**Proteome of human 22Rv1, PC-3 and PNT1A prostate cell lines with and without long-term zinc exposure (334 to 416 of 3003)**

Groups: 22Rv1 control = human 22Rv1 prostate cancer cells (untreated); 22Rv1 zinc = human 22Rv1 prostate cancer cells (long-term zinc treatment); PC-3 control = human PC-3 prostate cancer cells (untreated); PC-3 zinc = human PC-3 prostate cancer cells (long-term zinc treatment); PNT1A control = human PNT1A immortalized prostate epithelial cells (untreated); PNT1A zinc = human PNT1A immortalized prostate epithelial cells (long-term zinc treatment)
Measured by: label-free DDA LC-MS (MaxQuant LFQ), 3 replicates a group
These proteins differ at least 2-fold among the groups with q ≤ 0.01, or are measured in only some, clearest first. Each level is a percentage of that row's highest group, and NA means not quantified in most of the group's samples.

SCRN1 (Secernin-1) [Q12765]; 22Rv1 control = 18, 22Rv1 zinc = 28, PC-3 control = 86, PC-3 zinc = 81, PNT1A control = 88, PNT1A zinc = 100
AKR1B10 (Aldo-keto reductase family 1 member B10) [O60218]; 22Rv1 control = 5, 22Rv1 zinc = 5, PC-3 control = 6, PC-3 zinc = 29, PNT1A control = 100, PNT1A zinc = 14
PHLDB1 (Pleckstrin homology-like domain family B member 1) [Q86UU1]; 22Rv1 control = 4, 22Rv1 zinc = NA, PC-3 control = 4, PC-3 zinc = 2, PNT1A control = 86, PNT1A zinc = 100
STAT1 (Signal transducer and activator of transcription 1-alpha/beta) [P42224]; 22Rv1 control = 13, 22Rv1 zinc = 17, PC-3 control = 36, PC-3 zinc = 100, PNT1A control = 91, PNT1A zinc = 68
ANXA5 (Annexin A5) [P08758]; 22Rv1 control = 23, 22Rv1 zinc = 21, PC-3 control = 100, PC-3 zinc = 39, PNT1A control = 95, PNT1A zinc = 58
GSR (Glutathione reductase, mitochondrial) [P00390]; 22Rv1 control = 91, 22Rv1 zinc = 100, PC-3 control = 20, PC-3 zinc = 23, PNT1A control = 32, PNT1A zinc = 35
SELENBP1 (Methanethiol oxidase) [Q13228]; 22Rv1 control = 100, 22Rv1 zinc = 56, PC-3 control = 55, PC-3 zinc = 70, PNT1A control = 55, PNT1A zinc = 4
HSPA2 (Heat shock-related 70 kDa protein 2) [P54652]; 22Rv1 control = 6, 22Rv1 zinc = 4, PC-3 control = 22, PC-3 zinc = 4, PNT1A control = 100, PNT1A zinc = 92
RPL22L1 (Ribosomal protein eL22-like) [Q6P5R6]; 22Rv1 control = 72, 22Rv1 zinc = 100, PC-3 control = NA, PC-3 zinc = NA, PNT1A control = 3, PNT1A zinc = 3
TSN (Translin) [Q15631]; 22Rv1 control = 21, 22Rv1 zinc = 23, PC-3 control = 64, PC-3 zinc = 59, PNT1A control = 100, PNT1A zinc = 68
SPTBN2 (Spectrin beta chain, non-erythrocytic 2) [O15020]; 22Rv1 control = 75, 22Rv1 zinc = 48, PC-3 control = 100, PC-3 zinc = 82, PNT1A control = 15, PNT1A zinc = 13
EPB41L1 (Band 4.1-like protein 1) [Q9H4G0]; 22Rv1 control = 5, 22Rv1 zinc = 4, PC-3 control = 15, PC-3 zinc = 100, PNT1A control = 86, PNT1A zinc = 22
PCM1 (Pericentriolar material 1 protein) [Q15154]; 22Rv1 control = 25, 22Rv1 zinc = 100, PC-3 control = 12, PC-3 zinc = 7, PNT1A control = 22, PNT1A zinc = 14
CAMK2D (Calcium/calmodulin-dependent protein kinase type II subunit delta) [Q13557]; 22Rv1 control = 34, 22Rv1 zinc = 100, PC-3 control = 30, PC-3 zinc = 19, PNT1A control = 17, PNT1A zinc = 11
APMAP (Adipocyte plasma membrane-associated protein) [Q9HDC9]; 22Rv1 control = 21, 22Rv1 zinc = 24, PC-3 control = 97, PC-3 zinc = 82, PNT1A control = 95, PNT1A zinc = 100
P3H1 (Prolyl 3-hydroxylase 1) [Q32P28]; 22Rv1 control = 15, 22Rv1 zinc = 17, PC-3 control = 85, PC-3 zinc = 27, PNT1A control = 100, PNT1A zinc = 93
USP40 (Ubiquitin carboxyl-terminal hydrolase 40) [Q9NVE5]; 22Rv1 control = 6, 22Rv1 zinc = 9, PC-3 control = 22, PC-3 zinc = 12, PNT1A control = 100, PNT1A zinc = 83
TXNIP (Thioredoxin-interacting protein) [Q9H3M7]; 22Rv1 control = 29, 22Rv1 zinc = 100, PC-3 control = 8, PC-3 zinc = 18, PNT1A control = 26, PNT1A zinc = 30
PPP2R1B (Serine/threonine-protein phosphatase 2A 65 kDa regulatory subunit A beta isoform) [P30154]; 22Rv1 control = 32, 22Rv1 zinc = 25, PC-3 control = 12, PC-3 zinc = 13, PNT1A control = 100, PNT1A zinc = 89
HSD3B7 (3 beta-hydroxysteroid dehydrogenase type 7) [Q9H2F3]; 22Rv1 control = 53, 22Rv1 zinc = 100, PC-3 control = 5, PC-3 zinc = 6, PNT1A control = NA, PNT1A zinc = 6
TPM2 (Tropomyosin beta chain) [P07951]; 22Rv1 control = 7, 22Rv1 zinc = 7, PC-3 control = 7, PC-3 zinc = 16, PNT1A control = 70, PNT1A zinc = 100
APP (Amyloid-beta precursor protein) [P05067]; 22Rv1 control = 8, 22Rv1 zinc = 62, PC-3 control = 100, PC-3 zinc = 71, PNT1A control = NA, PNT1A zinc = 5
CORO1C (Coronin-1C) [Q9ULV4]; 22Rv1 control = 20, 22Rv1 zinc = 24, PC-3 control = 100, PC-3 zinc = 73, PNT1A control = 64, PNT1A zinc = 83
GGH (Gamma-glutamyl hydrolase) [Q92820]; 22Rv1 control = 94, 22Rv1 zinc = 100, PC-3 control = 21, PC-3 zinc = 17, PNT1A control = 29, PNT1A zinc = 34
NIBAN2 (Protein Niban 2) [Q96TA1]; 22Rv1 control = 29, 22Rv1 zinc = 20, PC-3 control = 84, PC-3 zinc = 61, PNT1A control = 100, PNT1A zinc = 90
MYH14 (Myosin-14) [Q7Z406]; 22Rv1 control = 100, 22Rv1 zinc = 83, PC-3 control = 7, PC-3 zinc = 40, PNT1A control = 26, PNT1A zinc = 43
KDM3B (Lysine-specific demethylase 3B) [Q7LBC6]; 22Rv1 control = 20, 22Rv1 zinc = 16, PC-3 control = 11, PC-3 zinc = 13, PNT1A control = 80, PNT1A zinc = 100
PRKCD (Protein kinase C delta type) [Q05655]; 22Rv1 control = 100, 22Rv1 zinc = 30, PC-3 control = 13, PC-3 zinc = 20, PNT1A control = 3, PNT1A zinc = 20
ABHD11 (sn-1-specific diacylglycerol lipase ABHD11) [Q8NFV4]; 22Rv1 control = 84, 22Rv1 zinc = 100, PC-3 control = 24, PC-3 zinc = 25, PNT1A control = 8, PNT1A zinc = 23
PCBD1 (Pterin-4-alpha-carbinolamine dehydratase) [P61457]; 22Rv1 control = 71, 22Rv1 zinc = 99, PC-3 control = 68, PC-3 zinc = 100, PNT1A control = 18, PNT1A zinc = 23
POFUT2 (GDP-fucose protein O-fucosyltransferase 2) [Q9Y2G5]; 22Rv1 control = 10, 22Rv1 zinc = 9, PC-3 control = 73, PC-3 zinc = 30, PNT1A control = 87, PNT1A zinc = 100
CLPP (ATP-dependent Clp protease proteolytic subunit, mitochondrial) [Q16740]; 22Rv1 control = 83, 22Rv1 zinc = 100, PC-3 control = 39, PC-3 zinc = 63, PNT1A control = 13, PNT1A zinc = 20
PHLDB2 (Pleckstrin homology-like domain family B member 2) [Q86SQ0]; 22Rv1 control = 5, 22Rv1 zinc = 8, PC-3 control = 27, PC-3 zinc = 100, PNT1A control = 23, PNT1A zinc = 36
COMT (Catechol O-methyltransferase) [P21964]; 22Rv1 control = 100, 22Rv1 zinc = 64, PC-3 control = 20, PC-3 zinc = 50, PNT1A control = 16, PNT1A zinc = 14
CEP170 (Centrosomal protein of 170 kDa) [Q5SW79]; 22Rv1 control = 9, 22Rv1 zinc = 6, PC-3 control = 100, PC-3 zinc = 19, PNT1A control = 36, PNT1A zinc = 32
MYH10 (Myosin-10) [P35580]; 22Rv1 control = 29, 22Rv1 zinc = 24, PC-3 control = 37, PC-3 zinc = 47, PNT1A control = 93, PNT1A zinc = 100
SLC38A2 (Sodium-coupled neutral amino acid symporter 2) [Q96QD8]; 22Rv1 control = 19, 22Rv1 zinc = 100, PC-3 control = 57, PC-3 zinc = 38, PNT1A control = 14, PNT1A zinc = 7
MYO9B (Unconventional myosin-IXb) [Q13459]; 22Rv1 control = 15, 22Rv1 zinc = 8, PC-3 control = 100, PC-3 zinc = 51, PNT1A control = 50, PNT1A zinc = 51
PAN2 (PAN2-PAN3 deadenylation complex catalytic subunit PAN2) [Q504Q3]; 22Rv1 control = 94, 22Rv1 zinc = 100, PC-3 control = 32, PC-3 zinc = 15, PNT1A control = 11, PNT1A zinc = 12
FDFT1 (Squalene synthase) [P37268]; 22Rv1 control = 59, 22Rv1 zinc = 100, PC-3 control = NA, PC-3 zinc = NA, PNT1A control = 10, PNT1A zinc = 4
ECHS1 (Enoyl-CoA hydratase, mitochondrial) [P30084]; 22Rv1 control = 86, 22Rv1 zinc = 100, PC-3 control = 38, PC-3 zinc = 41, PNT1A control = 20, PNT1A zinc = 25
PPP1R7 (Protein phosphatase 1 regulatory subunit 7) [Q15435]; 22Rv1 control = 65, 22Rv1 zinc = 60, PC-3 control = 23, PC-3 zinc = 22, PNT1A control = 71, PNT1A zinc = 100
ASCC3 (Activating signal cointegrator 1 complex subunit 3) [Q8N3C0]; 22Rv1 control = 25, 22Rv1 zinc = 5, PC-3 control = 43, PC-3 zinc = 62, PNT1A control = 100, PNT1A zinc = 64
MEST (Mesoderm-specific transcript homolog protein) [Q5EB52]; 22Rv1 control = 18, 22Rv1 zinc = 12, PC-3 control = NA, PC-3 zinc = 8, PNT1A control = 100, PNT1A zinc = 33
GCSH (Glycine cleavage system H protein, mitochondrial) [P23434]; 22Rv1 control = 83, 22Rv1 zinc = 100, PC-3 control = 42, PC-3 zinc = 30, PNT1A control = 12, PNT1A zinc = 19
APPL1 (DCC-interacting protein 13-alpha) [Q9UKG1]; 22Rv1 control = 71, 22Rv1 zinc = 100, PC-3 control = 26, PC-3 zinc = 18, PNT1A control = 19, PNT1A zinc = 18
HELZ2 (3'-5' exoribonuclease HELZ2) [Q9BYK8]; 22Rv1 control = NA, 22Rv1 zinc = 2, PC-3 control = 6, PC-3 zinc = 100, PNT1A control = 11, PNT1A zinc = 11
SPR (Sepiapterin reductase) [P35270]; 22Rv1 control = 88, 22Rv1 zinc = 100, PC-3 control = 52, PC-3 zinc = 48, PNT1A control = 16, PNT1A zinc = 39
OPA1 (Dynamin-like GTPase OPA1, mitochondrial) [O60313]; 22Rv1 control = 22, 22Rv1 zinc = 18, PC-3 control = 100, PC-3 zinc = 46, PNT1A control = 45, PNT1A zinc = 43
HK2 (Hexokinase-2) [P52789]; 22Rv1 control = 31, 22Rv1 zinc = 7, PC-3 control = 78, PC-3 zinc = 100, PNT1A control = NA, PNT1A zinc = 25
IGBP1 (Immunoglobulin-binding protein 1) [P78318]; 22Rv1 control = 9, 22Rv1 zinc = NA, PC-3 control = 100, PC-3 zinc = 93, PNT1A control = 33, PNT1A zinc = 46
TWF2 (Twinfilin-2) [Q6IBS0]; 22Rv1 control = 19, 22Rv1 zinc = 24, PC-3 control = 100, PC-3 zinc = 38, PNT1A control = 21, PNT1A zinc = 19
FKBP1A (Peptidyl-prolyl cis-trans isomerase FKBP1A) [P62942]; 22Rv1 control = 14, 22Rv1 zinc = 13, PC-3 control = 100, PC-3 zinc = 44, PNT1A control = 27, PNT1A zinc = 25
BAX (Apoptosis regulator BAX) [Q07812]; 22Rv1 control = 45, 22Rv1 zinc = 37, PC-3 control = 24, PC-3 zinc = 16, PNT1A control = 79, PNT1A zinc = 100
BCAT2 (Branched-chain-amino-acid aminotransferase, mitochondrial) [O15382]; 22Rv1 control = 100, 22Rv1 zinc = 77, PC-3 control = 19, PC-3 zinc = 16, PNT1A control = 35, PNT1A zinc = 48
CIT (Citron Rho-interacting kinase) [O14578]; 22Rv1 control = 4, 22Rv1 zinc = 12, PC-3 control = NA, PC-3 zinc = 4, PNT1A control = 99, PNT1A zinc = 100
RPL36AL/RPL36A (Ribosomal protein eL42-like) [Q969Q0]; 22Rv1 control = 12, 22Rv1 zinc = 16, PC-3 control = 11, PC-3 zinc = 7, PNT1A control = 100, PNT1A zinc = 80
ASPH (Aspartyl/asparaginyl beta-hydroxylase) [Q12797]; 22Rv1 control = 19, 22Rv1 zinc = 24, PC-3 control = 100, PC-3 zinc = 69, PNT1A control = 62, PNT1A zinc = 42
UGDH (UDP-glucose 6-dehydrogenase) [O60701]; 22Rv1 control = 70, 22Rv1 zinc = 100, PC-3 control = 19, PC-3 zinc = 27, PNT1A control = 29, PNT1A zinc = 19
SRM (Spermidine synthase) [P19623]; 22Rv1 control = 50, 22Rv1 zinc = 51, PC-3 control = 100, PC-3 zinc = 86, PNT1A control = 18, PNT1A zinc = 27
SIGMAR1 (Sigma non-opioid intracellular receptor 1) [Q99720]; 22Rv1 control = 53, 22Rv1 zinc = 100, PC-3 control = 11, PC-3 zinc = 28, PNT1A control = NA, PNT1A zinc = 6
EFHD2 (EF-hand domain-containing protein D2) [Q96C19]; 22Rv1 control = 18, 22Rv1 zinc = 18, PC-3 control = 100, PC-3 zinc = 49, PNT1A control = 40, PNT1A zinc = 57
HMGB2 (High mobility group protein B2) [P26583]; 22Rv1 control = 46, 22Rv1 zinc = 34, PC-3 control = 20, PC-3 zinc = 17, PNT1A control = 100, PNT1A zinc = 52
TIMM44 (Mitochondrial import inner membrane translocase subunit TIM44) [O43615]; 22Rv1 control = 65, 22Rv1 zinc = 72, PC-3 control = 100, PC-3 zinc = 93, PNT1A control = 20, PNT1A zinc = 21
TBC1D5 (TBC1 domain family member 5) [Q92609]; 22Rv1 control = 53, 22Rv1 zinc = 74, PC-3 control = 100, PC-3 zinc = 41, PNT1A control = 16, PNT1A zinc = 10
ERAP2 (Endoplasmic reticulum aminopeptidase 2) [Q6P179]; 22Rv1 control = NA, 22Rv1 zinc = NA, PC-3 control = 9, PC-3 zinc = 15, PNT1A control = 100, PNT1A zinc = 45
IDI1 (Isopentenyl-diphosphate Delta-isomerase 1) [Q13907]; 22Rv1 control = 91, 22Rv1 zinc = 100, PC-3 control = 14, PC-3 zinc = 11, PNT1A control = 34, PNT1A zinc = 88
HSPA4L (Heat shock 70 kDa protein 4L) [O95757]; 22Rv1 control = 80, 22Rv1 zinc = 100, PC-3 control = 41, PC-3 zinc = 29, PNT1A control = 39, PNT1A zinc = 12
RNASET2 (Ribonuclease T2) [O00584]; 22Rv1 control = 88, 22Rv1 zinc = 100, PC-3 control = 10, PC-3 zinc = 44, PNT1A control = 12, PNT1A zinc = 21
CIZ1 (Cip1-interacting zinc finger protein) [Q9ULV3]; 22Rv1 control = 38, 22Rv1 zinc = 34, PC-3 control = 13, PC-3 zinc = 19, PNT1A control = 100, PNT1A zinc = 58
TBC1D13 (TBC1 domain family member 13) [Q9NVG8]; 22Rv1 control = 22, 22Rv1 zinc = 17, PC-3 control = 46, PC-3 zinc = 13, PNT1A control = 82, PNT1A zinc = 100
DSP (Desmoplakin) [P15924]; 22Rv1 control = 70, 22Rv1 zinc = 100, PC-3 control = 32, PC-3 zinc = 84, PNT1A control = 37, PNT1A zinc = 5
LMNB1 (Lamin-B1) [P20700]; 22Rv1 control = 98, 22Rv1 zinc = 100, PC-3 control = 31, PC-3 zinc = 23, PNT1A control = 99, PNT1A zinc = 89
EARS2 (Nondiscriminating glutamyl-tRNA synthetase EARS2, mitochondrial) [Q5JPH6]; 22Rv1 control = 64, 22Rv1 zinc = 83, PC-3 control = 12, PC-3 zinc = 18, PNT1A control = 57, PNT1A zinc = 100
FERMT1 (Fermitin family homolog 1) [Q9BQL6]; 22Rv1 control = 13, 22Rv1 zinc = 19, PC-3 control = 100, PC-3 zinc = 66, PNT1A control = 8, PNT1A zinc = 9
CTR9 (RNA polymerase-associated protein CTR9 homolog) [Q6PD62]; 22Rv1 control = 100, 22Rv1 zinc = 66, PC-3 control = 18, PC-3 zinc = 11, PNT1A control = 53, PNT1A zinc = 60
CCDC51 (Mitochondrial potassium channel) [Q96ER9]; 22Rv1 control = 63, 22Rv1 zinc = 100, PC-3 control = 37, PC-3 zinc = 17, PNT1A control = 4, PNT1A zinc = 8
NHERF1 (Na(+)/H(+) exchange regulatory cofactor NHE-RF1) [O14745]; 22Rv1 control = 13, 22Rv1 zinc = 9, PC-3 control = 48, PC-3 zinc = 21, PNT1A control = 87, PNT1A zinc = 100
SLC12A7 (Solute carrier family 12 member 7) [Q9Y666]; 22Rv1 control = 19, 22Rv1 zinc = 100, PC-3 control = 2, PC-3 zinc = 2, PNT1A control = 10, PNT1A zinc = 8
CALU (Calumenin) [O43852]; 22Rv1 control = 19, 22Rv1 zinc = 23, PC-3 control = 43, PC-3 zinc = 84, PNT1A control = 100, PNT1A zinc = 56
TPBG (Trophoblast glycoprotein) [Q13641]; 22Rv1 control = 5, 22Rv1 zinc = 11, PC-3 control = 47, PC-3 zinc = 100, PNT1A control = 64, PNT1A zinc = 30
HADH (Hydroxyacyl-coenzyme A dehydrogenase, mitochondrial) [Q16836]; 22Rv1 control = 69, 22Rv1 zinc = 100, PC-3 control = 24, PC-3 zinc = 27, PNT1A control = 20, PNT1A zinc = 18
ASB9 (Ankyrin repeat and SOCS box protein 9) [Q96DX5]; 22Rv1 control = 100, 22Rv1 zinc = 60, PC-3 control = 48, PC-3 zinc = 23, PNT1A control = NA, PNT1A zinc = 10